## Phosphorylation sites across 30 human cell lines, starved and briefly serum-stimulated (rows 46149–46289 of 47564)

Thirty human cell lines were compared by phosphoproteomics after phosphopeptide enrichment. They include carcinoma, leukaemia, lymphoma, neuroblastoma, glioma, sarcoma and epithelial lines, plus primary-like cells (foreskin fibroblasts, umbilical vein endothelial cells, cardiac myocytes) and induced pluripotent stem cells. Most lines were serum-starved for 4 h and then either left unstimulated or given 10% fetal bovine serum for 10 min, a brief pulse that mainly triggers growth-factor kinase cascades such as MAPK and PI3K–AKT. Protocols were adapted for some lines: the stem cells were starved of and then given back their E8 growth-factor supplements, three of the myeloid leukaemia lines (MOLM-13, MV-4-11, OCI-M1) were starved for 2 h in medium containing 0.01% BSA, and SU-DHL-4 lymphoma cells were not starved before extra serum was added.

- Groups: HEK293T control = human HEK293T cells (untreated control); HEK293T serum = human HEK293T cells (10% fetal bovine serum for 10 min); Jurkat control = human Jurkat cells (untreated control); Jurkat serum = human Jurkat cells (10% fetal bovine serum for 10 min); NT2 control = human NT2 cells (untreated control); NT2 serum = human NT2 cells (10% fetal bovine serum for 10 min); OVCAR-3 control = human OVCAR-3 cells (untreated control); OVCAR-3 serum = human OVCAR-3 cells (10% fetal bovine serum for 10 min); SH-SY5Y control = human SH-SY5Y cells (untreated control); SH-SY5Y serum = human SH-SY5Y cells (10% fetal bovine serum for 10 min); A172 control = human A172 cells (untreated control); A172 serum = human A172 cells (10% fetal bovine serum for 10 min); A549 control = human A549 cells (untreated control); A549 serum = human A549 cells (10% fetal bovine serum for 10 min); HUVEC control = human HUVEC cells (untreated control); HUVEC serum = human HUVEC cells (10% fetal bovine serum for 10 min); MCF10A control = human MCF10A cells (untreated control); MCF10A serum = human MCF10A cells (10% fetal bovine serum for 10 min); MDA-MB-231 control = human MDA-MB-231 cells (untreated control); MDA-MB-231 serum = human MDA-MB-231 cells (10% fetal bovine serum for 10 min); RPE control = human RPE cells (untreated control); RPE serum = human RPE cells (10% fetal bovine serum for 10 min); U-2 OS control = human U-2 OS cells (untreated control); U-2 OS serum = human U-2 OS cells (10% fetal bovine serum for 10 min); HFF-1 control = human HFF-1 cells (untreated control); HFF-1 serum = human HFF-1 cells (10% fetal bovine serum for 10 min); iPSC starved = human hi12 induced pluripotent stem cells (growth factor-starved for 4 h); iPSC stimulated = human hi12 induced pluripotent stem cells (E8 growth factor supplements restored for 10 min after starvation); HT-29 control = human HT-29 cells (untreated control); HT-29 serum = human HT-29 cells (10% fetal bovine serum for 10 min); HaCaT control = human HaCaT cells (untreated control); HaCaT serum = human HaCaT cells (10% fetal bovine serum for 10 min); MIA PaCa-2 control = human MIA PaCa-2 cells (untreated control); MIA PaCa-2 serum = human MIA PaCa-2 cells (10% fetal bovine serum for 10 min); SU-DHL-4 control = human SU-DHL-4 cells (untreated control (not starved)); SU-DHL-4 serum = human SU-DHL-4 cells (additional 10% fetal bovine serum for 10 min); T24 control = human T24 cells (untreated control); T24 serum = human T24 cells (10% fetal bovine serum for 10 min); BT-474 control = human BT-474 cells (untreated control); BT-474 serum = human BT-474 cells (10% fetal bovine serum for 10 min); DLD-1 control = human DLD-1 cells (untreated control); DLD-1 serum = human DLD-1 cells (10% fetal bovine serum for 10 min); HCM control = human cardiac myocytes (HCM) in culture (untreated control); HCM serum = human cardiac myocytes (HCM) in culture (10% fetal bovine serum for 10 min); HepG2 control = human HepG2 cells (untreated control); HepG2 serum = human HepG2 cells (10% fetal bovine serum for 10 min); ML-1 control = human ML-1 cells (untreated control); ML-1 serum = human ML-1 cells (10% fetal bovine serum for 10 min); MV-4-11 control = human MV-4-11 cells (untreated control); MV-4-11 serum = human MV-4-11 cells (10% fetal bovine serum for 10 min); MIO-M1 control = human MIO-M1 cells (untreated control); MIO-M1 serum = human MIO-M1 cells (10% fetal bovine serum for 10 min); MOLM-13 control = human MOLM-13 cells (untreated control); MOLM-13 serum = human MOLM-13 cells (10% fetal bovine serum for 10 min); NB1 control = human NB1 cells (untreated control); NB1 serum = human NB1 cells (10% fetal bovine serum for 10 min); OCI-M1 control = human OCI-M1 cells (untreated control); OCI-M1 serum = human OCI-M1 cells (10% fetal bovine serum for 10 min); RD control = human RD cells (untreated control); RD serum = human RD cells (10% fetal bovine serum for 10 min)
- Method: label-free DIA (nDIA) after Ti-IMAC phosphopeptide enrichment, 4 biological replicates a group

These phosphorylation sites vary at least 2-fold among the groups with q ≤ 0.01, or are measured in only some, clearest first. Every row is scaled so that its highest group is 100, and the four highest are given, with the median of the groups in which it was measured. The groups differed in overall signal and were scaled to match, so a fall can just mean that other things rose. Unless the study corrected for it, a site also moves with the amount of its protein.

- WIPF1 S247 (WAS/WASL-interacting protein family member 1) [O43516]  SU-DHL-4 control (100), SU-DHL-4 serum (64), Jurkat control (62), SH-SY5Y control (32), median of 8 (26)
- DGLUCY S9 (D-glutamate cyclase, mitochondrial) [Q7Z3D6]  ML-1 control (100), ML-1 serum (89), HEK293T control (44), HEK293T serum (20)
- CCT2 S470 (T-complex protein 1 subunit beta) [P78371]  Jurkat control (100), Jurkat serum (96), OVCAR-3 control (81), MV-4-11 control (74), median of 16 (51)
- DDX52 S381 (Probable ATP-dependent RNA helicase DDX52) [Q9Y2R4]  OCI-M1 serum (100), OCI-M1 control (86), MOLM-13 serum (55), MOLM-13 control (47), median of 6 (47)
- PLCB3 S431 (1-phosphatidylinositol 4,5-bisphosphate phosphodiesterase beta-3) [Q01970]  HUVEC serum (100), HUVEC control (65), iPSC starved (30), iPSC stimulated (15)
- FREM1 S39 and/or S43 (FRAS1-related extracellular matrix protein 1) [Q5H8C1]  HFF-1 control (100), T24 serum (38), T24 control (35), HFF-1 serum (29)
- MCM10 T85 (Protein MCM10 homolog) [Q7L590]  OCI-M1 control (100), OCI-M1 serum (95), U-2 OS serum (74), U-2 OS control (15)
- S100A9 S90 (Protein S100-A9) [P06702]  MCF10A control (100), MCF10A serum (20)
- SENP3 T486 (Sentrin-specific protease 3) [Q9H4L4]  OCI-M1 control (100), OCI-M1 serum (81), SU-DHL-4 control (17), SU-DHL-4 serum (15)
- UBFD1 Y222 (Ubiquitin domain-containing protein UBFD1) [O14562]  HepG2 serum (100), HepG2 control (28)
- CDAN1 S1136 (Codanin-1) [Q8IWY9]  MOLM-13 serum (100), MOLM-13 control (20)
- NFX1 S1022 (Transcriptional repressor NF-X1) [Q12986]  HCM serum (100), HCM control (73), MIO-M1 serum (55), RD serum (52), median of 6 (52)
- SETD2 T1857 (Histone-lysine N-methyltransferase SETD2) [Q9BYW2]  NT2 control (100), U-2 OS serum (81), NT2 serum (55), U-2 OS control (14)
- FAT4 S4663 (Protocadherin Fat 4) [Q6V0I7]  MIO-M1 control (100), HFF-1 control (87), MIO-M1 serum (22), HFF-1 serum (15)
- MAP3K4 S1274 (Mitogen-activated protein kinase kinase kinase 4) [Q9Y6R4]  HEK293T control (100), HEK293T serum (66), iPSC starved (45), Jurkat serum (42), median of 10 (41)
- EIF4A2 S57 (Eukaryotic initiation factor 4A-II) [Q14240]  MV-4-11 serum (100), MV-4-11 control (74), Jurkat serum (57), Jurkat control (52), median of 10 (41)
- CWC15 T173 (Spliceosome-associated protein CWC15 homolog) [Q9P013]  T24 control (100), iPSC starved (98), iPSC stimulated (96), T24 serum (15)
- BRAT1 S732 (Integrator complex assembly factor BRAT1) [Q6PJG6]  Jurkat serum (100), Jurkat control (47), OCI-M1 serum (20), OCI-M1 control (17)
- FLG T2461 (Filaggrin) [P20930]  HaCaT serum (100), HaCaT control (16)
- CFL2 T6 (Cofilin-2) [Q9Y281]  HCM control (100), HepG2 serum (91), RD control (91), RD serum (88), median of 10 (69)
- DOCK8 S2077 and/or S2082 (Dedicator of cytokinesis protein 8) [Q8NF50]  SU-DHL-4 control (100), SU-DHL-4 serum (89), MOLM-13 control (61), MV-4-11 control (58), median of 8 (39)
- SALL4 S776 (Sal-like protein 4) [Q9UJQ4]  iPSC stimulated (100), iPSC starved (78), NT2 serum (66), NT2 control (34)
- IKZF1 T333 (DNA-binding protein Ikaros) [Q13422]  SU-DHL-4 control (100), SU-DHL-4 serum (89), MV-4-11 serum (45), MV-4-11 control (39), median of 10 (26)
- ACO2 Y472 (Aconitate hydratase, mitochondrial) [Q99798]  HUVEC control (100), HUVEC serum (92), RD serum (27), RD control (22), median of 6 (22)
- PELO T101 (Protein pelota homolog) [Q9BRX2]  OCI-M1 serum (100), OCI-M1 control (83), RD serum (28), RD control (23)
- NFATC3 S1072 (Nuclear factor of activated T-cells, cytoplasmic 3) [Q12968]  MV-4-11 control (100), MV-4-11 serum (20)
- FHIP2B T525 (FHF complex subunit HOOK-interacting protein 2B) [Q86V87]  T24 serum (100), RPE serum (85), RPE control (26), T24 control (17)
- ARHGEF17 S79 (Rho guanine nucleotide exchange factor 17) [Q96PE2]  HT-29 control (100), HT-29 serum (93), NT2 serum (24), NT2 control (14)
- LOC400499 T143 (Vitellogenin domain-containing protein) [M0QZD8]  SH-SY5Y control (100), SH-SY5Y serum (15)
- ARID1A S350 (AT-rich interactive domain-containing protein 1A) [O14497]  MV-4-11 control (100), MV-4-11 serum (88), Jurkat serum (49), Jurkat control (39), median of 10 (24)
- MEF2D S201 (Myocyte-specific enhancer factor 2D) [Q14814]  MCF10A control (100), A172 control (41), A172 serum (31), MCF10A serum (18)
- SALL4 T710 (Sal-like protein 4) [Q9UJQ4]  iPSC stimulated (100), iPSC starved (99), NT2 control (39), NT2 serum (35)
- CSTF2 S518 (Cleavage stimulation factor subunit 2) [P33240]  MDA-MB-231 control (100), MDA-MB-231 serum (28)
- CD248 S734 (Endosialin) [Q9HCU0]  HCM control (100), HCM serum (99), HFF-1 serum (49), HFF-1 control (33)
- NCOA1 T763 (Nuclear receptor coactivator 1) [Q15788]  NB1 control (100), NB1 serum (63), RD serum (43), RD control (26), median of 6 (26)
- PRUNE2 S1024 (Protein prune homolog 2) [Q8WUY3]  RPE serum (100), RPE control (14)
- PAX9 S219 (Paired box protein Pax-9) [P55771]  BT-474 serum (100), BT-474 control (72), Jurkat serum (26), Jurkat control (21)
- TICRR T1360 (Treslin) [Q7Z2Z1]  Jurkat control (100), Jurkat serum (57), iPSC starved (35), iPSC stimulated (16)
- NR3C2 S361 (Mineralocorticoid receptor) [P08235]  T24 serum (100), HEK293T control (48), HEK293T serum (20), T24 control (15)
- TNS2 S830 (Tensin-2) [Q63HR2]  HFF-1 serum (100), HUVEC control (89), HFF-1 control (48), HUVEC serum (19)
- ARID3A T392 (AT-rich interactive domain-containing protein 3A) [Q99856]  MV-4-11 control (100), iPSC starved (51), iPSC stimulated (38), MV-4-11 serum (21)
- CASK T597 (Peripheral plasma membrane protein CASK) [O14936]  HEK293T control (100), HEK293T serum (16)
- AACS T410 (Acetoacetyl-CoA synthetase) [Q86V21]  RD serum (100), RD control (17)
- XIRP1 S1460 (Xin actin-binding repeat-containing protein 1) [Q702N8]  RD serum (100), RD control (68), U-2 OS control (44), U-2 OS serum (39)
- WDR7 S636 (WD repeat-containing protein 7) [Q9Y4E6]  MIO-M1 serum (100), ML-1 serum (67), MIO-M1 control (44), ML-1 control (41)
- SKP2 S72 and/or S75 (S-phase kinase-associated protein 2) [Q13309]  HEK293T control (100), HEK293T serum (21)
- NSUN2 T755 (RNA cytosine C(5)-methyltransferase NSUN2) [Q08J23]  T24 serum (100), T24 control (18)
- TCF3 Y340 (Transcription factor E2-alpha) [P15923]  MV-4-11 control (100), RD serum (97), MV-4-11 serum (91), MIA PaCa-2 serum (90), median of 8 (89)
- GANAB S52 (Neutral alpha-glucosidase AB) [Q14697]  MOLM-13 serum (100), OCI-M1 serum (96), MOLM-13 control (92), MDA-MB-231 control (86), median of 10 (60)
- NUP98 S1344 (Nuclear pore complex protein Nup98-Nup96) [P52948]  HepG2 serum (100), HepG2 control (80), MIO-M1 control (53), SU-DHL-4 control (51), median of 10 (35)
- CAMSAP3 S1046 (Calmodulin-regulated spectrin-associated protein 3) [Q9P1Y5]  HepG2 serum (100), HepG2 control (96), HEK293T control (43), HEK293T serum (36)
- NCL Y462 (Nucleolin) [P19338]  Jurkat control (100), Jurkat serum (14)
- SLC6A17 S686 (Sodium-dependent neutral amino acid transporter SLC6A17) [Q9H1V8]  U-2 OS control (100), U-2 OS serum (18)
- CTNNA1 T38 (Catenin alpha-1) [P35221]  HFF-1 control (100), HCM control (48), HCM serum (43), HFF-1 serum (34), median of 6 (34)
- SIKE1 S135 (Suppressor of IKBKE 1) [Q9BRV8]  HCM control (100), HCM serum (38), HT-29 control (26), HT-29 serum (16)
- FAM169A S299 (Soluble lamin-associated protein of 75 kDa) [Q9Y6X4]  HEK293T serum (100), HEK293T control (16)
- LRP12 T657 (Low-density lipoprotein receptor-related protein 12) [Q9Y561]  OCI-M1 serum (100), OCI-M1 control (14)
- SRC S104 (Proto-oncogene tyrosine-protein kinase Src) [P12931]  HT-29 serum (100), A549 control (93), HT-29 control (90), A549 serum (58), median of 6 (58)
- DDX17 S16 (Probable ATP-dependent RNA helicase DDX17) [Q92841]  Jurkat serum (100), Jurkat control (92), iPSC starved (82), iPSC stimulated (79), median of 12 (58)
- GOLGA2 S123 (Golgin subfamily A member 2) [Q08379]  Jurkat control (100), Jurkat serum (37), BT-474 control (34), BT-474 serum (25), median of 6 (25)
- PTPN6 S42 (Tyrosine-protein phosphatase non-receptor type 6) [P29350]  MV-4-11 control (100), MV-4-11 serum (91), SU-DHL-4 serum (31), SU-DHL-4 control (20)
- KAT7 S158 (Histone acetyltransferase KAT7) [O95251]  T24 serum (100), T24 control (16)
- RGPD8 S1621 (RANBP2-like and GRIP domain-containing protein 8) [O14715]  NT2 control (100), NT2 serum (79), DLD-1 serum (64), RD serum (39), median of 6 (39)
- RHBDF1 Y144 (Inactive rhomboid protein 1) [Q96CC6]  HT-29 serum (100), HT-29 control (15)
- RADIL T1072 (Ras-associating and dilute domain-containing protein) [Q96JH8]  NB1 control (100), NB1 serum (56), NT2 serum (32), NT2 control (28), median of 8 (25)
- UBFD1 T215 (Ubiquitin domain-containing protein UBFD1) [O14562]  HepG2 serum (100), HepG2 control (28)
- HDAC9 Y199 (Histone deacetylase 9) [Q9UKV0]  Jurkat serum (100), U-2 OS serum (88), Jurkat control (68), U-2 OS control (24)
- EXOSC10 S355 (Exosome complex component 10) [Q01780]  MOLM-13 control (100), MOLM-13 serum (21)
- SUPT6H T835 (Transcription elongation factor SPT6) [Q7KZ85]  BT-474 serum (100), BT-474 control (14)
- USP24 S881 (Ubiquitin carboxyl-terminal hydrolase 24) [Q9UPU5]  SU-DHL-4 serum (100), SU-DHL-4 control (15)
- KRT5 S75 (Keratin, type II cytoskeletal 5) [P13647]  MCF10A control (100), MCF10A serum (98), HaCaT serum (94), HaCaT control (42)
- TBX18 S109 (T-box transcription factor TBX18) [O95935]  RD serum (100), RD control (74), HUVEC serum (18), HUVEC control (18)
- BOD1L1 S800 (Biorientation of chromosomes in cell division protein 1-like 1) [Q8NFC6]  T24 serum (100), T24 control (16)
- CAMSAP3 S434 (Calmodulin-regulated spectrin-associated protein 3) [Q9P1Y5]  OVCAR-3 serum (100), NB1 control (86), HT-29 control (80), HepG2 control (71), median of 8 (47)
- CSDE1 S514 (Cold shock domain-containing protein E1) [O75534]  NT2 serum (100), NT2 control (23)
- RCC2 S16 (Protein RCC2) [Q9P258]  iPSC stimulated (100), iPSC starved (83), NT2 control (79), SH-SY5Y control (71), median of 8 (57)
- EZHIP Y184 (EZH inhibitory protein) [Q86X51]  U-2 OS serum (100), U-2 OS control (25)
- BRPF3 T914 (Bromodomain and PHD finger-containing protein 3) [Q9ULD4]  iPSC stimulated (100), iPSC starved (84), HEK293T control (28), HEK293T serum (23)
- USHBP1 S271 (Harmonin-binding protein USHBP1) [Q8N6Y0]  HUVEC serum (100), HUVEC control (17)
- ZBTB41 S486 (Zinc finger and BTB domain-containing protein 41) [Q5SVQ8]  BT-474 control (100), BT-474 serum (19)
- CCDC6 Y336 (Coiled-coil domain-containing protein 6) [Q16204]  iPSC stimulated (100), iPSC starved (80), HEK293T control (71), HEK293T serum (35), median of 6 (35)
- ZNF557 T168 (Zinc finger protein 557) [Q8N988]  OVCAR-3 control (100), OVCAR-3 serum (96), iPSC starved (55), iPSC stimulated (23)
- SF3A3 S54 (Splicing factor 3A subunit 3) [Q12874]  Jurkat serum (100), MV-4-11 serum (96), Jurkat control (79), MOLM-13 serum (38), median of 6 (38)
- AFF1 T755 (AF4/FMR2 family member 1) [P51825]  MV-4-11 serum (100), MV-4-11 control (69), HT-29 serum (19), HT-29 control (15)
- HOXC4 S68 (Homeobox protein Hox-C4) [P09017]  ML-1 serum (100), RD serum (28), RD control (25), ML-1 control (23)
- TACC2 S1283 (Transforming acidic coiled-coil-containing protein 2) [O95359]  HaCaT serum (100), HaCaT control (17)
- BIN2 S435 (Bridging integrator 2) [Q9UBW5]  MV-4-11 serum (100), MV-4-11 control (16)
- KRT8 Y54 (Keratin, type II cytoskeletal 8) [P05787]  BT-474 serum (100), BT-474 control (75), HepG2 serum (33), HepG2 control (28)
- ZSCAN29 Y26 (Zinc finger and SCAN domain-containing protein 29) [Q8IWY8]  HT-29 serum (100), HaCaT control (43), HT-29 control (26), HaCaT serum (18)
- KIRREL1 Y647 (Kin of IRRE-like protein 1) [Q96J84]  MDA-MB-231 control (100), MDA-MB-231 serum (93), OVCAR-3 serum (41), OVCAR-3 control (14)
- IRF8 S141 (Interferon regulatory factor 8) [Q02556]  MV-4-11 serum (100), MV-4-11 control (92), SU-DHL-4 serum (80), SU-DHL-4 control (32), median of 6 (32)
- CREB5 S402 (Cyclic AMP-responsive element-binding protein 5) [Q02930]  ML-1 control (100), ML-1 serum (16)
- ADCY2 S1085 (Adenylate cyclase type 2) [Q08462]  NT2 control (100), iPSC stimulated (43), iPSC starved (34), NT2 serum (17)
- BLTP3B T1070 (Bridge-like lipid transfer protein family member 3B) [A0JNW5]  MV-4-11 control (100), MV-4-11 serum (16)
- IVNS1ABP S28 (Influenza virus NS1A-binding protein) [Q9Y6Y0]  OCI-M1 control (100), OVCAR-3 control (78), OCI-M1 serum (63), Jurkat control (39), median of 6 (39)
- CDC6 S127 (Cell division control protein 6 homolog) [Q99741]  OVCAR-3 control (100), NT2 control (75), OVCAR-3 serum (62), NT2 serum (14)
- PCNX3 Y1495 (Pecanex-like protein 3) [Q9H6A9]  HFF-1 control (100), HFF-1 serum (14)
- POLR1G T282 (DNA-directed RNA polymerase I subunit RPA34) [O15446]  NT2 control (100), NT2 serum (17)
- LARS1 S204 (Leucine--tRNA ligase, cytoplasmic) [Q9P2J5]  MOLM-13 control (100), NT2 serum (97), MOLM-13 serum (71), NT2 control (64), median of 6 (64)
- LSP1 S130 (Lymphocyte-specific protein 1) [P33241]  SU-DHL-4 serum (100), SU-DHL-4 control (15)
- AGFG1 S302 (Arf-GAP domain and FG repeat-containing protein 1) [P52594]  T24 control (100), T24 serum (15)
- PTBP1 S418 (Polypyrimidine tract-binding protein 1) [P26599]  HUVEC control (100), HUVEC serum (66), MDA-MB-231 control (62), MDA-MB-231 serum (19)
- ULK2 S780 (Serine/threonine-protein kinase ULK2) [Q8IYT8]  MIO-M1 control (100), MIO-M1 serum (60), A549 control (46), A549 serum (17)
- ZDHHC8 Y355 (Palmitoyltransferase ZDHHC8) [Q9ULC8]  MDA-MB-231 control (100), SH-SY5Y control (48), SH-SY5Y serum (17), MDA-MB-231 serum (14)
- UTF1 S21 (Undifferentiated embryonic cell transcription factor 1) [Q5T230]  iPSC starved (100), iPSC stimulated (91), NT2 control (63), NT2 serum (40)
- SRGAP1 S829 (SLIT-ROBO Rho GTPase-activating protein 1) [Q7Z6B7]  T24 serum (100), T24 control (24)
- USP33 T876 (Ubiquitin carboxyl-terminal hydrolase 33) [Q8TEY7]  A172 control (100), A172 serum (16)
- GOLGA3 T664 (Golgin subfamily A member 3) [Q08378]  HaCaT serum (100), HaCaT control (20)
- IRS4 S570 (Insulin receptor substrate 4) [O14654]  HEK293T control (100), HEK293T serum (20)
- SIRT2 S50 (NAD-dependent protein deacetylase sirtuin-2) [Q8IXJ6]  HT-29 control (100), HT-29 serum (22)
- TASOR S658 (Protein TASOR) [Q9UK61]  MIO-M1 serum (100), MOLM-13 control (86), ML-1 control (64), MOLM-13 serum (56), median of 10 (27)
- CCAR2 S176 (Cell cycle and apoptosis regulator protein 2) [Q8N163]  MOLM-13 control (100), MV-4-11 serum (79), MV-4-11 control (68), MOLM-13 serum (14)
- BMS1 T248 (Ribosome biogenesis protein BMS1 homolog) [Q14692]  HepG2 control (100), HepG2 serum (14)
- PALLD T877 (Palladin) [Q8WX93]  MIO-M1 control (100), T24 control (86), OVCAR-3 control (68), ML-1 control (68), median of 12 (43)
- SOCS5 S46 (Suppressor of cytokine signaling 5) [O75159]  HCM serum (100), HCM control (15)
- RIN1 Y676 (Ras and Rab interactor 1) [Q13671]  HCM serum (100), HCM control (21)
- CCT2 T69 (T-complex protein 1 subunit beta) [P78371]  ML-1 serum (100), HepG2 control (64), ML-1 control (51), HepG2 serum (19)
- MTMR1 S49 (Phosphatidylinositol-3-phosphate phosphatase MTMR1) [Q13613]  OVCAR-3 serum (100), U-2 OS serum (94), SH-SY5Y serum (63), Jurkat control (57), median of 12 (41)
- PAAT S201 (ATPase PAAT) [Q9H8K7]  RD serum (100), OCI-M1 control (80), RD control (55), Jurkat control (32), median of 8 (30)
- TMEM237 S97 (Transmembrane protein 237) [Q96Q45]  ML-1 control (100), ML-1 serum (25)
- EFTUD2 S598 (116 kDa U5 small nuclear ribonucleoprotein component) [Q15029]  HEK293T serum (100), HEK293T control (83), T24 control (54), MV-4-11 control (52), median of 6 (52)
- CAMSAP1 S864 (Calmodulin-regulated spectrin-associated protein 1) [Q5T5Y3]  SU-DHL-4 control (100), SU-DHL-4 serum (15)
- CLCN6 S683 (H(+)/Cl(-) exchange transporter 6) [P51797]  MIA PaCa-2 serum (100), Jurkat control (28), MIA PaCa-2 control (25), Jurkat serum (19)
- TAF2 S635 (Transcription initiation factor TFIID subunit 2) [Q6P1X5]  RD serum (100), RD control (92), OVCAR-3 control (61), OVCAR-3 serum (36)
- DNAJC9 Y66 (DnaJ homolog subfamily C member 9) [Q8WXX5]  RD control (100), MV-4-11 serum (77), RD serum (75), T24 control (63), median of 6 (63)
- PEAK1 S981 (Inactive tyrosine-protein kinase PEAK1) [Q9H792]  ML-1 control (100), ML-1 serum (17)
- FES S716 (Tyrosine-protein kinase Fes/Fps) [P07332]  MV-4-11 control (100), MV-4-11 serum (91), MOLM-13 control (42), MOLM-13 serum (20)
- PYROXD2 S118 (Pyridine nucleotide-disulfide oxidoreductase domain-containing protein 2) [Q8N2H3]  HFF-1 serum (100), HFF-1 control (21)
- UBA2 S289 (SUMO-activating enzyme subunit 2) [Q9UBT2]  MOLM-13 control (100), MOLM-13 serum (72), OCI-M1 serum (29), OCI-M1 control (28)
- MKI67 S753 (Proliferation marker protein Ki-67) [P46013]  MOLM-13 control (100), MOLM-13 serum (88), OCI-M1 serum (78), iPSC stimulated (48), median of 6 (48)
- DEF6 S580 (Differentially expressed in FDCP 6 homolog) [Q9H4E7]  MIA PaCa-2 control (100), MDA-MB-231 control (71), HEK293T control (67), MIA PaCa-2 serum (29), median of 6 (29)
- KAT6A S447 (Histone acetyltransferase KAT6A) [Q92794]  RPE serum (100), RPE control (24)
- CLASP1 S1018 (CLIP-associating protein 1) [Q7Z460]  A549 control (100), A549 serum (18)
- MAP3K10 S506 (Mitogen-activated protein kinase kinase kinase 10) [Q02779]  OVCAR-3 control (100), OVCAR-3 serum (17)
- CASKIN2 Y384 (Caskin-2) [Q8WXE0]  BT-474 control (100), BT-474 serum (19)
- CCDC88B T507 (Coiled-coil domain-containing protein 88B) [A6NC98]  MV-4-11 serum (100), MV-4-11 control (72), MOLM-13 serum (59), MOLM-13 control (35)
- RIN1 S726 (Ras and Rab interactor 1) [Q13671]  HaCaT serum (100), HaCaT control (15)
- L1TD1 S2 (LINE-1 type transposase domain-containing protein 1) [Q5T7N2]  NT2 control (100), iPSC stimulated (39), iPSC starved (38), NT2 serum (18)
- NAV1 Y1859 (Neuron navigator 1) [Q8NEY1]  MIO-M1 control (100), MIO-M1 serum (16)
- USP24 T894 (Ubiquitin carboxyl-terminal hydrolase 24) [Q9UPU5]  SU-DHL-4 serum (100), SU-DHL-4 control (16)
- NHSL2 T172 (NHS-like protein 2) [Q5HYW2]  MIO-M1 serum (100), MIO-M1 control (21)